# Protein levels in human iPSCs compared with RKO and HT-29 colon cancer cells [1-172 of 4493]

The human iPSC line hi12, reprogrammed from male foreskin fibroblasts, was compared with two colorectal carcinoma lines. HT-29 keeps many features of intestinal epithelium. RKO is poorly differentiated and lacks much of the typical colonic epithelial program. Whole-cell proteomes of the three lines were measured side by side.

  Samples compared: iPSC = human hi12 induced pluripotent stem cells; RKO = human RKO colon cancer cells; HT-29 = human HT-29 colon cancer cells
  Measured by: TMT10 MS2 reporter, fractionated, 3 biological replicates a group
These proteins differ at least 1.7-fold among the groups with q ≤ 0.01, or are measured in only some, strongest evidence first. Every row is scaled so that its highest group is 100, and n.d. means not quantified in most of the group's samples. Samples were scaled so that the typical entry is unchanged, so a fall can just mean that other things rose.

  S100P (Protein S100-P) — iPSC = <1, RKO = <1, HT-29 = 100
  TSPAN8 (Tetraspanin-8) — iPSC = <1, RKO = <1, HT-29 = 100
  GAP43 (Neuromodulin) — iPSC = 100, RKO = 10, HT-29 = 1
  SNCG (Gamma-synuclein) — iPSC = 5, RKO = 3, HT-29 = 100
  LPL (Lipoprotein lipase) — iPSC = 100, RKO = <1, HT-29 = 4
  DPPA4 (Developmental pluripotency-associated protein 4) — iPSC = 100, RKO = 3, HT-29 = 4
  SPART (Spartin) — iPSC = 100, RKO = 2, HT-29 = 5
  CRIP1 (Cysteine-rich protein 1) — iPSC = 3, RKO = 3, HT-29 = 100
  ALDH1A1 (Aldehyde dehydrogenase 1A1) — iPSC = 4, RKO = 4, HT-29 = 100
  MYH10 (Myosin-10) — iPSC = 100, RKO = 4, HT-29 = 9
  SDC2 (Syndecan-2) — iPSC = 100, RKO = <1, HT-29 = 4
  LGALS4 (Galectin-4) — iPSC = 5, RKO = 4, HT-29 = 100
  CBS (Cystathionine beta-synthase) — iPSC = 100, RKO = 3, HT-29 = 7
  VSNL1 (Visinin-like protein 1) — iPSC = 100, RKO = 2, HT-29 = 4
  KRT18 (Keratin, type I cytoskeletal 18) — iPSC = 8, RKO = 4, HT-29 = 100
  L1TD1 (LINE-1 type transposase domain-containing protein 1) — iPSC = 100, RKO = 4, HT-29 = 6
  ALPL (Alkaline phosphatase, tissue-nonspecific isozyme) — iPSC = 100, RKO = 4, HT-29 = 8
  SOX2 (Transcription factor SOX-2) — iPSC = 100, RKO = 3, HT-29 = 4
  QKI (KH domain-containing RNA-binding protein QKI) — iPSC = 100, RKO = 3, HT-29 = 9
  ST14 (Suppressor of tumorigenicity 14 protein) — iPSC = 8, RKO = 2, HT-29 = 100
  KLK6 (Kallikrein-6) — iPSC = 3, RKO = 3, HT-29 = 100
  KRT20 (Keratin, type I cytoskeletal 20) — iPSC = 4, RKO = 5, HT-29 = 100
  IGF2BP1 (Insulin-like growth factor 2 mRNA-binding protein 1) — iPSC = 100, RKO = 4, HT-29 = 7
  ACSL5 (Long-chain-fatty-acid--CoA ligase 5) — iPSC = 6, RKO = 3, HT-29 = 100
  DNMT3B (DNA (cytosine-5)-methyltransferase 3B) — iPSC = 100, RKO = 4, HT-29 = 5
  ANXA13 (Annexin A13) — iPSC = 4, RKO = 4, HT-29 = 100
  ZNF532 (Zinc finger protein 532) — iPSC = 100, RKO = 4, HT-29 = 21
  CGNL1 (Cingulin-like protein 1) — iPSC = 100, RKO = 5, HT-29 = 17
  CALML4 (Calmodulin-like protein 4) — iPSC = 1, RKO = 2, HT-29 = 100
  S100A4 (Protein S100-A4) — iPSC = 4, RKO = 2, HT-29 = 100
  SCEL (Sciellin) — iPSC = 4, RKO = 3, HT-29 = 100
  UCHL1 (Ubiquitin carboxyl-terminal hydrolase isozyme L1) — iPSC = 100, RKO = 4, HT-29 = 7
  LIN28A (Protein lin-28 homolog A) — iPSC = 100, RKO = 3, HT-29 = 4
  CECR2 (Chromatin remodeling regulator CECR2) — iPSC = 100, RKO = 4, HT-29 = 6
  SCRN1 (Secernin-1) — iPSC = 100, RKO = 4, HT-29 = 30
  CRMP1 (Dihydropyrimidinase-related protein 1) — iPSC = 100, RKO = 4, HT-29 = 8
  TRIM59 (Tripartite motif-containing protein 59) — iPSC = 100, RKO = 3, HT-29 = 27
  PNMA8A (Paraneoplastic antigen-like protein 8A) — iPSC = 100, RKO = 2, HT-29 = 5
  BCAS1 (Breast carcinoma-amplified sequence 1) — iPSC = 3, RKO = 3, HT-29 = 100
  AKR1B1 (Aldo-keto reductase family 1 member B1) — iPSC = 100, RKO = 4, HT-29 = 6
  VIL1 (Villin-1) — iPSC = 14, RKO = 4, HT-29 = 100
  SALL4 (Sal-like protein 4) — iPSC = 100, RKO = 4, HT-29 = 6
  FBP1 (Fructose-1,6-bisphosphatase 1) — iPSC = 4, RKO = 3, HT-29 = 100
  GPX2 (Glutathione peroxidase 2) — iPSC = 4, RKO = 3, HT-29 = 100
  TP53 (Cellular tumor antigen p53) — iPSC = 8, RKO = 4, HT-29 = 100
  DDX3Y (ATP-dependent RNA helicase DDX3Y) — iPSC = 100, RKO = 3, HT-29 = 5
  MT1H/MT1HL1 (Metallothionein-1H) — iPSC = 100, RKO = 4, HT-29 = 2
  VCAN (Versican core protein) — iPSC = 100, RKO = 4, HT-29 = 27
  TPPP3 (Tubulin polymerization-promoting protein family member 3) — iPSC = 5, RKO = 4, HT-29 = 100
  VLDLR (Very low-density lipoprotein receptor) — iPSC = 100, RKO = 4, HT-29 = 9
  HSPA2 (Heat shock-related 70 kDa protein 2) — iPSC = 100, RKO = 5, HT-29 = 14
  CDH1 (Cadherin-1) — iPSC = 41, RKO = 5, HT-29 = 100
  MUC5AC (Mucin-5AC) — iPSC = 5, RKO = 4, HT-29 = 100
  CRYBG1 (Beta/gamma crystallin domain-containing protein 1) — iPSC = 24, RKO = 4, HT-29 = 100
  CRABP1 (Cellular retinoic acid-binding protein 1) — iPSC = 100, RKO = 4, HT-29 = 7
  SLC7A8 (Large neutral amino acids transporter small subunit 2) — iPSC = 100, RKO = 2, HT-29 = 7
  FBXO2 (F-box only protein 2) — iPSC = 100, RKO = 1, HT-29 = n.d.
  SH3KBP1 (SH3 domain-containing kinase-binding protein 1) — iPSC = 5, RKO = 7, HT-29 = 100
  EPS8L1 (Epidermal growth factor receptor kinase substrate 8-like protein 1) — iPSC = 8, RKO = 5, HT-29 = 100
  EFNB1 (Ephrin-B1) — iPSC = 4, RKO = 9, HT-29 = 100
  BGN (Biglycan) — iPSC = 10, RKO = 4, HT-29 = 100
  TRIM29 (Tripartite motif-containing protein 29) — iPSC = 5, RKO = 4, HT-29 = 100
  ITGB4 (Integrin beta-4) — iPSC = 8, RKO = 6, HT-29 = 100
  ANXA3 (Annexin A3) — iPSC = 39, RKO = 6, HT-29 = 100
  SPARC (SPARC) — iPSC = 100, RKO = 4, HT-29 = 5
  SYT6 (Synaptotagmin-6) — iPSC = 100, RKO = <1, HT-29 = n.d.
  TFPI (Tissue factor pathway inhibitor) — iPSC = 2, RKO = 7, HT-29 = 100
  SCML2 (Sex comb on midleg-like protein 2) — iPSC = 100, RKO = 4, HT-29 = 31
  ANXA4 (Annexin A4) — iPSC = 6, RKO = 11, HT-29 = 100
  SPINT2 (Kunitz-type protease inhibitor 2) — iPSC = 15, RKO = 4, HT-29 = 100
  SLC2A3/SLC2A14 (Solute carrier family 2, facilitated glucose transporter member 3) — iPSC = 100, RKO = 4, HT-29 = 4
  TRIM71 (E3 ubiquitin-protein ligase TRIM71) — iPSC = 100, RKO = 5, HT-29 = 9
  SLC1A1 (Excitatory amino acid transporter 3) — iPSC = 15, RKO = 3, HT-29 = 100
  ZSCAN10 (Zinc finger and SCAN domain-containing protein 10) — iPSC = 100, RKO = 4, HT-29 = 11
  RDX (Radixin) — iPSC = 100, RKO = 6, HT-29 = 53
  MAP1B (Microtubule-associated protein 1B) — iPSC = 100, RKO = 5, HT-29 = 9
  TRIM31 (E3 ubiquitin-protein ligase TRIM31) — iPSC = 2, RKO = 2, HT-29 = 100
  KRT8 (Keratin, type II cytoskeletal 8) — iPSC = 13, RKO = 6, HT-29 = 100
  RBP1 (Retinol-binding protein 1) — iPSC = 100, RKO = 8, HT-29 = 3
  TUBB6 (Tubulin beta-6 chain) — iPSC = 100, RKO = 2, HT-29 = 2
  L1CAM (Neural cell adhesion molecule L1) — iPSC = 98, RKO = 3, HT-29 = 100
  MISP (Mitotic interactor and substrate of PLK1) — iPSC = 6, RKO = 5, HT-29 = 100
  SOX15 (Transcription factor SOX-15) — iPSC = 100, RKO = 1, HT-29 = n.d.
  NES (Nestin) — iPSC = 100, RKO = 8, HT-29 = 7
  NNT (NAD(P) transhydrogenase, mitochondrial) — iPSC = 46, RKO = 5, HT-29 = 100
  GALNT14 (Polypeptide N-acetylgalactosaminyltransferase 14) — iPSC = 15, RKO = 5, HT-29 = 100
  RPL36AL (Ribosomal protein eL42-like) — iPSC = 100, RKO = 2, HT-29 = 69
  LGALS3BP (Galectin-3-binding protein) — iPSC = 9, RKO = 5, HT-29 = 100
  FYTTD1 (UAP56-interacting factor) — iPSC = 9, RKO = 100, HT-29 = 3
  AKR1B10 (Aldo-keto reductase family 1 member B10) — iPSC = 5, RKO = 5, HT-29 = 100
  FSTL1 (Follistatin-related protein 1) — iPSC = 100, RKO = 7, HT-29 = 7
  MYEF2 (Myelin expression factor 2) — iPSC = 100, RKO = 6, HT-29 = 24
  LYZ (Lysozyme C) — iPSC = 4, RKO = 4, HT-29 = 100
  CALB2 (Calretinin) — iPSC = 6, RKO = 14, HT-29 = 100
  GIPC2 (PDZ domain-containing protein GIPC2) — iPSC = 7, RKO = 3, HT-29 = 100
  EEF1A2 (Elongation factor 1-alpha 2) — iPSC = 17, RKO = 5, HT-29 = 100
  PPL (Periplakin) — iPSC = 20, RKO = 6, HT-29 = 100
  HMMR (Hyaluronan mediated motility receptor) — iPSC = 100, RKO = 6, HT-29 = 43
  SLC43A3 (Equilibrative nucleobase transporter 1) — iPSC = 100, RKO = 2, HT-29 = 3
  EPS8L2 (Epidermal growth factor receptor kinase substrate 8-like protein 2) — iPSC = 18, RKO = 5, HT-29 = 100
  ITGA1 (Integrin alpha-1) — iPSC = 13, RKO = 2, HT-29 = 100
  GALNT3 (Polypeptide N-acetylgalactosaminyltransferase 3) — iPSC = 18, RKO = 5, HT-29 = 100
  TUBB2B (Tubulin beta-2B chain) — iPSC = 100, RKO = 3, HT-29 = 5
  SALL2 (Sal-like protein 2) — iPSC = 100, RKO = 6, HT-29 = 11
  RBM47 (RNA-binding protein 47) — iPSC = 44, RKO = 4, HT-29 = 100
  AREG (Amphiregulin) — iPSC = 4, RKO = 3, HT-29 = 100
  EPPK1 (Epiplakin) — iPSC = 26, RKO = 7, HT-29 = 100
  VIM (Vimentin) — iPSC = 100, RKO = 7, HT-29 = 16
  POF1B (Protein POF1B) — iPSC = 8, RKO = 6, HT-29 = 100
  VSIG10L (V-set and immunoglobulin domain-containing protein 10-like) — iPSC = 16, RKO = 5, HT-29 = 100
  AGRN (Agrin) — iPSC = 50, RKO = 8, HT-29 = 100
  CCN1 (CCN family member 1) — iPSC = 13, RKO = 100, HT-29 = 7
  ZNF544 (Zinc finger protein 544) — iPSC = 4, RKO = 100, HT-29 = 2
  GDA (Guanine deaminase) — iPSC = 6, RKO = 5, HT-29 = 100
  CELF2 (CUGBP Elav-like family member 2) — iPSC = 100, RKO = 3, HT-29 = 11
  GPD1 (Glycerol-3-phosphate dehydrogenase [NAD(+)], cytoplasmic) — iPSC = 6, RKO = 3, HT-29 = 100
  RUNX1T1/CBFA2T3 (Protein CBFA2T1) — iPSC = 100, RKO = 3, HT-29 = 4
  CLDN6 (Claudin-6) — iPSC = 100, RKO = 5, HT-29 = 4
  LIN28B (Protein lin-28 homolog B) — iPSC = 100, RKO = 7, HT-29 = 9
  BCAM (Basal cell adhesion molecule) — iPSC = 38, RKO = 6, HT-29 = 100
  MUC13 (Mucin-13) — iPSC = 1, RKO = 1, HT-29 = 100
  DSP (Desmoplakin) — iPSC = 32, RKO = 7, HT-29 = 100
  SERPINB5 (Serpin B5) — iPSC = 7, RKO = 6, HT-29 = 100
  ITGA6 (Integrin alpha-6) — iPSC = 43, RKO = 8, HT-29 = 100
  HNMT (Histamine N-methyltransferase) — iPSC = 39, RKO = 6, HT-29 = 100
  CXADR (Coxsackievirus and adenovirus receptor) — iPSC = 100, RKO = 6, HT-29 = 47
  MGLL (Monoglyceride lipase) — iPSC = n.d., RKO = 2, HT-29 = 100
  RBPMS2 (RNA-binding protein with multiple splicing 2) — iPSC = 100, RKO = 2, HT-29 = n.d.
  DPYSL3 (Dihydropyrimidinase-related protein 3) — iPSC = 100, RKO = 7, HT-29 = 8
  GPM6B (Glycoprotein M6B) — iPSC = 100, RKO = 5, HT-29 = 3
  SULT2B1 (Sulfotransferase 2B1) — iPSC = 6, RKO = 9, HT-29 = 100
  FABP3 (Fatty acid-binding protein, heart) — iPSC = 100, RKO = 5, HT-29 = 13
  KLRG2 (Killer cell lectin-like receptor subfamily G member 2) — iPSC = 100, RKO = 4, HT-29 = 4
  ROR1 (Inactive tyrosine-protein kinase transmembrane receptor ROR1) — iPSC = 100, RKO = 6, HT-29 = 45
  AGR3 (Anterior gradient protein 3) — iPSC = 3, RKO = 3, HT-29 = 100
  LAD1 (Ladinin-1) — iPSC = 19, RKO = 9, HT-29 = 100
  H1-1 (Histone H1.1) — iPSC = 100, RKO = 7, HT-29 = 5
  SETD7 (Histone-lysine N-methyltransferase SETD7) — iPSC = 7, RKO = 65, HT-29 = 100
  FGF2 (Fibroblast growth factor 2) — iPSC = 100, RKO = 1, HT-29 = 5
  NLGN4X/NLGN4Y (Neuroligin-4, X-linked) — iPSC = 100, RKO = 5, HT-29 = 10
  POU5F1/POU5F1B (POU domain, class 5, transcription factor 1) — iPSC = 100, RKO = 4, HT-29 = 11
  GPATCH2 (G patch domain-containing protein 2) — iPSC = 32, RKO = 100, HT-29 = 4
  ZNF703 (Zinc finger protein 703) — iPSC = 5, RKO = 29, HT-29 = 100
  ACAP1 (Arf-GAP with coiled-coil, ANK repeat and PH domain-containing protein 1) — iPSC = 100, RKO = 5, HT-29 = 3
  SIRPA (Tyrosine-protein phosphatase non-receptor type substrate 1) — iPSC = 12, RKO = 100, HT-29 = 4
  AKR1C1/AKR1C4 (Aldo-keto reductase family 1 member C1) — iPSC = 10, RKO = 4, HT-29 = 100
  GNA14 (Guanine nucleotide-binding protein subunit alpha-14) — iPSC = 100, RKO = 4, HT-29 = 16
  NPNT (Nephronectin) — iPSC = 4, RKO = 5, HT-29 = 100
  MCC (Colorectal mutant cancer protein) — iPSC = 100, RKO = 4, HT-29 = 7
  APOE (Apolipoprotein E) — iPSC = 100, RKO = 7, HT-29 = 9
  ABCC3 (ATP-binding cassette sub-family C member 3) — iPSC = 5, RKO = 5, HT-29 = 100
  PCYT1B (Choline-phosphate cytidylyltransferase B) — iPSC = 100, RKO = 7, HT-29 = 10
  BCAT1 (Branched-chain-amino-acid aminotransferase, cytosolic) — iPSC = 100, RKO = 6, HT-29 = 11
  ACSS1 (Acetyl-coenzyme A synthetase 2-like, mitochondrial) — iPSC = 6, RKO = 5, HT-29 = 100
  NLRP2 (NACHT, LRR and PYD domains-containing protein 2) — iPSC = 100, RKO = 9, HT-29 = 14
  CRYBG2 (Beta/gamma crystallin domain-containing protein 2) — iPSC = 9, RKO = 3, HT-29 = 100
  GRB7 (Growth factor receptor-bound protein 7) — iPSC = 95, RKO = 3, HT-29 = 100
  PRKCB (Protein kinase C beta type) — iPSC = 100, RKO = 3, HT-29 = 3
  MCAM (Cell surface glycoprotein MUC18) — iPSC = 100, RKO = 5, HT-29 = 29
  TRIM16 (Tripartite motif-containing protein 16) — iPSC = 10, RKO = 7, HT-29 = 100
  SELENBP1 (Methanethiol oxidase) — iPSC = 85, RKO = 8, HT-29 = 100
  CEMIP2 (Cell surface hyaluronidase CEMIP2) — iPSC = 62, RKO = 8, HT-29 = 100
  SLC67A1 (Solute carrier family 67 member A1) — iPSC = 5, RKO = 3, HT-29 = 100
  FAM169A (Soluble lamin-associated protein of 75 kDa) — iPSC = 100, RKO = 98, HT-29 = 5
  PLOD2 (Procollagen-lysine,2-oxoglutarate 5-dioxygenase 2) — iPSC = 100, RKO = 7, HT-29 = 78
  AASS (Alpha-aminoadipic semialdehyde synthase, mitochondrial) — iPSC = 100, RKO = 17, HT-29 = 9
  KIF5C (Kinesin heavy chain isoform 5C) — iPSC = 100, RKO = 8, HT-29 = 13
  CYP2S1 (Cytochrome P450 2S1) — iPSC = 100, RKO = 7, HT-29 = 21
  ADD2 (Beta-adducin) — iPSC = 100, RKO = 6, HT-29 = 16
  KDF1 (Keratinocyte differentiation factor 1) — iPSC = 43, RKO = 3, HT-29 = 100
  IL32 (Interleukin-32) — iPSC = 6, RKO = 100, HT-29 = 4
  TEX30 (Testis-expressed protein 30) — iPSC = 63, RKO = 5, HT-29 = 100

Intestinal epithelial proteins peak in HT-29, including KRT20, KRT18, LGALS4, TSPAN8, S100P, CALML4 and ST14. The iPSCs show the pluripotency-associated proteins SOX2, DPPA4, L1TD1, DNMT3B, ALPL and IGF2BP1.